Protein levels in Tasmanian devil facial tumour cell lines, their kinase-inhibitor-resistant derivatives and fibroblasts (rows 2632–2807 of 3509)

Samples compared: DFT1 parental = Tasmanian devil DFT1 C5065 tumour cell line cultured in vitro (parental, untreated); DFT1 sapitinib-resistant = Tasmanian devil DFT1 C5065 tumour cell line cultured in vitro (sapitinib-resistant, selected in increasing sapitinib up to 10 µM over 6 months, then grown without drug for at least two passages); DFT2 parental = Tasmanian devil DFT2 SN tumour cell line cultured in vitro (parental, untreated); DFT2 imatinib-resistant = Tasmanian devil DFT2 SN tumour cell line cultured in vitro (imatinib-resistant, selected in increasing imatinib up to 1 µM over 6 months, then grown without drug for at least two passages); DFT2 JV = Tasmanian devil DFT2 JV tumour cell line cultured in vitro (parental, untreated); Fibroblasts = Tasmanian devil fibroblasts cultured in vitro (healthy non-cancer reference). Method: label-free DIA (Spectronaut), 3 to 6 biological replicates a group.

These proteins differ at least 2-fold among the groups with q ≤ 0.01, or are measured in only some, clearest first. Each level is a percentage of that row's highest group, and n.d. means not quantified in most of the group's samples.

gene	protein	DFT1 parental	DFT1 sapitinib-resistant	DFT2 parental	DFT2 imatinib-resistant	DFT2 JV	Fibroblasts
BUB1B	BUB1 mitotic checkpoint serine/threonine kinase B	41	37	82	100	74	56
METAP1D	Methionine aminopeptidase	100	87	58	94	66	44
BSG	Basigin (Ok blood group)	44	43	36	67	66	100
ITIH2	Inter-alpha-trypsin inhibitor heavy chain 2	31	59	21	67	100	49
CWC27	CWC27 spliceosome associated cyclophilin	100	81	83	87	80	50
ZCRB1	Zinc finger CCHC-type and RNA-binding motif-containing protein 1	100	70	92	89	92	35
FARS2	phenylalanine--tRNA ligase	86	100	67	89	67	49
WDHD1	WD repeat and HMG-box DNA binding protein 1	44	37	74	100	73	35
MACROD1	Mono-ADP ribosylhydrolase 1	92	100	74	30	53	86
ACER3	Alkaline ceramidase	100	89	40	42	52	75
PIK3CA	phosphatidylinositol-4,5-bisphosphate 3-kinase	48	53	78	100	61	81
LRRC59	Leucine rich repeat containing 59	56	50	65	76	74	100
BRAT1	BRCA1 associated ATM activator 1	68	73	90	100	97	48
HLTF	Helicase like transcription factor	35	38	100	50	85	61
MRAS	Muscle RAS oncogene homolog	95	100	56	52	45	73
CASTOR2	Cytosolic arginine sensor for mTORC1 subunit 2	70	100	54	70	38	39
FKBP1A	peptidylprolyl isomerase	100	84	60	43	48	85
AARS2	Alanine--tRNA ligase	100	69	44	67	53	36
PRIM1	DNA primase	57	49	83	100	80	37
MPND	MPN domain containing	100	99	70	70	69	45
LOC100924694	Protein bicaudal D homolog 2-like	95	100	73	62	90	41
COG5	Conserved oligomeric Golgi complex subunit 5	50	66	56	59	60	100
RIT1	Ras like without CAAX 1	38	67	89	95	100	72
MAN1C1	alpha-1,2-Mannosidase	n.d.	29	67	48	93	100
CDC34	Cell division cycle 34, ubiqiutin conjugating enzyme	79	100	52	42	47	70
ECHDC2	Enoyl-CoA hydratase domain containing 2	39	46	43	71	63	100
TRIM47	Tripartite motif containing 47	41	46	64	52	100	71
FUCA2	Alpha-L-fucosidase	53	58	n.d.	n.d.	28	100
FKBP2	peptidylprolyl isomerase	54	48	100	64	96	53
HRAS	HRas proto-oncogene, GTPase	94	100	58	48	52	80
PCLAF	PCNA-associated factor	27	25	100	78	43	55
EHMT2	Euchromatic histone lysine methyltransferase 2	78	59	96	100	83	46
ZNHIT6	HIT-type domain-containing protein	91	95	57	38	36	100
PCID2	PCI domain-containing protein 2	72	63	100	88	84	49
HPSE	Heparanase	100	82	23	n.d.	82	n.d.
SPCS1	Signal peptidase complex subunit 1	52	45	54	50	60	100
ATP11A	ATPase phospholipid transporting 11A	46	44	86	60	91	100
ALG3	Dol-P-Man:Man(5)GlcNAc(2)-PP-Dol alpha-1,3-mannosyltransferase	51	44	54	43	52	100
RIPOR1	RHO family interacting cell polarization regulator 1	57	69	58	39	54	100
CLN8	CLN8 transmembrane ER and ERGIC protein	56	70	61	58	100	31
C1H22orf39	Synaptic plasticity regulator PANTS	100	93	46	33	49	56
PCMT1	Protein-L-isoaspartate O-methyltransferase	92	100	49	57	60	79
ECHS1	Enoyl-CoA hydratase, short chain 1	100	69	44	49	54	90
PAF1	RNA polymerase II-associated factor 1 homolog	71	49	95	100	77	60
ANP32B	Acidic leucine-rich nuclear phosphoprotein 32 family member	55	48	100	96	96	69
NFKBIE	NFKB inhibitor epsilon	27	50	69	73	92	100
EXOSC4	Exosome component 4	49	55	100	91	82	52
SLC30A7	Zinc transporter	49	50	45	56	47	100
SUV39H2	Histone-lysine N-methyltransferase	73	68	58	100	61	34
UTP25	U3 small nucleolar RNA-associated protein 25 homolog	55	39	42	71	47	100
PXK	PX domain containing serine/threonine kinase like	49	65	61	44	72	100
UBL7	Ubiquitin like 7	94	100	92	92	67	46
FRY	FRY microtubule binding protein	78	100	n.d.	n.d.	25	n.d.
RGS3	RGS domain-containing protein	100	95	52	45	47	n.d.
TDRD9	Tudor domain containing 9	70	85	52	39	65	100
ZFAND1	Zinc finger AN1-type containing 1	50	41	61	65	48	100
RNF14	RBR-type E3 ubiquitin transferase	51	62	100	89	69	36
GPSM2	G protein signaling modulator 2	37	n.d.	90	100	77	n.d.
ATPAF2	ATP synthase mitochondrial F1 complex assembly factor 2	100	90	74	72	71	46
UFSP2	UFM1 specific peptidase 2	50	49	85	95	100	95
DGCR8	DGCR8 microprocessor complex subunit	44	42	96	100	87	48
PIK3R2	Phosphoinositide-3-kinase regulatory subunit 2	n.d.	28	57	36	58	100
PCMTD2	Protein-L-isoaspartate (D-aspartate) O-methyltransferase domain containing 2	33	45	83	64	100	50
CLMN	Calmin	100	87	41	41	55	76
NRP1	Neuropilin	33	67	49	54	100	n.d.
ATF7	Cyclic AMP-dependent transcription factor ATF-7	100	92	63	65	99	41
BCKDK	Protein-serine/threonine kinase	80	100	74	60	91	47
VAMP3	V-SNARE coiled-coil homology domain-containing protein	87	100	49	39	52	40
ELOC	Elongin-C	50	57	67	65	65	100
YAP1	Yes1 associated transcriptional regulator	57	57	40	46	49	100
PTCD1	Pentatricopeptide repeat domain 1	87	100	60	84	61	47
DSCC1	Sister chromatid cohesion protein DCC1	45	43	100	83	90	57
ZNF48	C2H2-type domain-containing protein	53	43	75	100	100	51
VPS37A	VPS37A subunit of ESCRT-I	46	49	53	46	62	100
DIP2A	DMAP1-binding domain-containing protein	100	93	49	49	55	54
CENPM	Centromere protein M	100	80	61	59	47	31
F2	Prothrombin	26	21	n.d.	54	100	73
BCL7C	BAF chromatin remodeling complex subunit BCL7C	64	53	66	44	61	100
GBA1	Glucosylceramidase	100	83	65	46	75	91
AP2B1	AP complex subunit beta	51	58	69	49	65	100
NOLC1	Nucleolar and coiled-body phosphoprotein 1	54	55	65	100	43	30
TRIP11	Thyroid hormone receptor interactor 11	73	67	49	49	53	100
SAMD1	SAM domain-containing protein	58	49	86	100	89	79
ARHGAP17	Rho GTPase activating protein 17	44	46	85	77	100	82
CXXC5	CXXC finger protein 5	27	30	73	100	74	66
WASHC1	WH2 domain-containing protein	75	100	61	68	63	49
TRMT1	tRNA methyltransferase 1	100	95	72	69	71	47
ZCCHC24	CCHC-type domain-containing protein	100	80	73	80	50	45
MRPL58	Mitochondrial ribosomal protein L58	49	55	95	100	81	74
EIF2B1	Translation initiation factor eIF-2B subunit alpha	100	82	50	62	52	51
MGAT2	Alpha-1,6-mannosyl-glycoprotein 2-beta-N-acetylglucosaminyltransferase	72	61	56	57	44	100
BCHE	Carboxylic ester hydrolase	56	55	53	21	93	100
MARVELD1	MARVEL domain containing 1	83	58	49	43	57	100
ANXA5	Annexin	40	40	62	43	69	100
DNAH1	Dynein axonemal heavy chain 1	100	72	37	35	56	73
B4GALT7	Beta-1,4-galactosyltransferase	44	41	45	51	58	100
KRI1	Protein KRI1 homolog	100	82	50	60	50	40
ITIH3	Inter-alpha-trypsin inhibitor heavy chain 3	23	41	30	100	45	44
SELENOI	Selenoprotein I	60	70	32	52	47	100
ACTN4	Actinin alpha 4	56	46	77	64	68	100
ATP11C	Phospholipid-transporting ATPase	50	43	49	44	93	100
G3VA81	LIM zinc-binding domain-containing protein	45	49	77	75	100	53
ATG16L2	Autophagy related 16 like 2	80	29	91	100	84	36
PRELID2	PRELI domain containing 2	79	100	58	47	37	61
PSPH	phosphoserine phosphatase	100	99	51	85	100	34
PTAR1	Protein prenyltransferase alpha subunit repeat containing 1	100	86	53	63	56	42
PGD	6-phosphogluconate dehydrogenase, decarboxylating	70	94	100	84	94	45
LOC100919666	NADH dehydrogenase [ubiquinone] flavoprotein 3, mitochondrial	40	35	100	98	96	82
ARHGEF17	DH domain-containing protein	81	75	62	48	57	100
ZNF385A	Zinc finger protein 385A	66	100	43	32	68	n.d.
SRD5A3	Polyprenol reductase	45	55	36	50	68	100
GORASP1	PDZ GRASP-type domain-containing protein	71	83	62	47	61	100
FAM172A	Family with sequence similarity 172 member A	100	95	91	80	98	48
DOK1	Docking protein 1	36	50	100	75	75	73
EPB41L3	Erythrocyte membrane protein band 4.1 like 3	65	58	69	80	100	37
MVB12B	Multivesicular body subunit 12B	100	93	85	69	84	35
GAA	Alpha glucosidase	100	95	68	50	61	100
RAP2A	Ras-related protein Rap-2	51	44	70	66	68	100
PXMP4	Peroxisomal membrane protein 4	100	61	28	41	44	52
MTRES1	Mitochondrial transcription rescue factor 1	81	100	41	49	49	52
RARG	Retinoic acid receptor gamma	n.d.	n.d.	85	46	100	89
NIPSNAP3A	NIPSNAP domain-containing protein	99	100	51	25	51	83
SGPP1	Sphingosine-1-phosphate phosphatase 1	66	74	51	44	66	100
A0A7N4NJX2	Tetratricopeptide repeat protein 38	100	91	80	52	37	49
TBC1D23	TBC1 domain family member 23	67	64	51	48	66	100
SINHCAF	SIN3-HDAC complex associated factor	25	41	100	100	61	53
DOCK7	Dedicator of cytokinesis 7	61	59	100	89	90	48
WIPF3	WH2 domain-containing protein	100	67	26	28	41	n.d.
LOC100924962	Thioredoxin domain-containing protein	65	44	80	100	88	56
FAM83D	Family with sequence similarity 83 member D	43	31	69	73	100	45
GMDS	GDP-mannose 4,6-dehydratase	76	67	100	91	97	46
LOC100916768	Uncharacterized protein	71	100	66	49	64	86
MAP2K2	Mitogen-activated protein kinase kinase 2	48	48	78	76	75	100
A0A7N4NND9	Uncharacterized protein	50	73	61	100	57	38
MAT2A	S-adenosylmethionine synthase	45	53	100	77	76	46
YIPF4	Protein YIPF	92	95	50	59	55	100
NBEAL2	Neurobeachin like 2	74	100	38	33	57	n.d.
NOC3L	Nucleolar complex protein 3 homolog	100	85	63	88	50	40
PHKG2	phosphorylase kinase	45	32	57	51	40	100
FDXR	NADPH:adrenodoxin oxidoreductase, mitochondrial	100	82	61	67	65	44
TOMM22	Mitochondrial import receptor subunit TOM22 homolog	95	100	49	43	42	39
GTF2E2	Transcription initiation factor IIE subunit beta	77	75	100	86	69	44
MICOS10	MICOS complex subunit MIC10	84	100	26	26	92	49
TCOF1	LisH domain-containing protein	100	92	53	63	46	47
LOC111719883	NADP-dependent oxidoreductase domain-containing protein	100	93	63	47	60	53
SAMD4B	Sterile alpha motif domain containing 4B	89	89	93	88	100	49
NEFM	Neurofilament medium chain	54	100	22	28	31	37
BCL7A	BAF chromatin remodeling complex subunit BCL7A	97	100	69	52	90	28
KIF1C	Kinesin motor domain-containing protein	39	56	58	60	63	100
ZMYM2	Zinc finger MYM-type containing 2	100	99	89	96	88	47
HOXD8	Homeobox D8	n.d.	33	61	43	68	100
PFKFB3	6-phosphofructo-2-kinase domain-containing protein	50	40	78	97	100	87
UBTF	Upstream binding transcription factor	60	49	88	100	60	49
RMDN1	Regulator of microtubule dynamics 1	100	80	59	48	77	51
SEC61A1	SEC61 translocon subunit alpha 1	46	49	48	51	54	100
SNX7	Sorting nexin 7	36	41	74	58	100	60
ARMT1	Sugar phosphate phosphatase	84	96	97	100	97	47
SSR4	Translocon-associated protein subunit delta	49	51	53	61	51	100
DPP6	A-type potassium channel modulatory protein DPP6	100	27	n.d.	n.d.	n.d.	n.d.
GBA2	Non-lysosomal glucosylceramidase	53	61	51	51	42	100
MRPL43	Large ribosomal subunit protein mL43	34	45	91	66	100	56
UBE2J2	Ubiquitin conjugating enzyme E2 J2	89	100	50	54	62	n.d.
CDKN3	Cyclin-dependent kinase inhibitor 3	55	55	99	100	74	43
PPT2	Palmitoyl-protein thioesterase 2	58	63	80	76	100	37
LCK	Tyrosine-protein kinase	77	100	n.d.	49	n.d.	n.d.
A0A7N4NLD8	Mitochondrial ribosomal protein L21	50	55	99	100	75	64
KLHL18	Kelch like family member 18	94	100	45	47	40	46
CRELD1	protein disulfide-isomerase	100	85	51	46	66	53
TMCO3	Transmembrane and coiled-coil domains 3	25	30	41	30	40	100
LOC100927166	C2H2 AKAP95-type domain-containing protein	55	68	100	89	94	45
ADAM12	ADAM metallopeptidase domain 12	n.d.	n.d.	30	51	22	100
MFSD13A	Major facilitator superfamily domain containing 13A	100	78	n.d.	n.d.	23	79
CTSA	Carboxypeptidase	91	89	58	47	77	100
EXOSC1	Exosome component 1	76	73	71	100	67	42
LOC100926699	non-specific serine/threonine protein kinase	31	26	48	55	45	100
BCLAF1	BCL2 associated transcription factor 1	100	83	85	86	88	47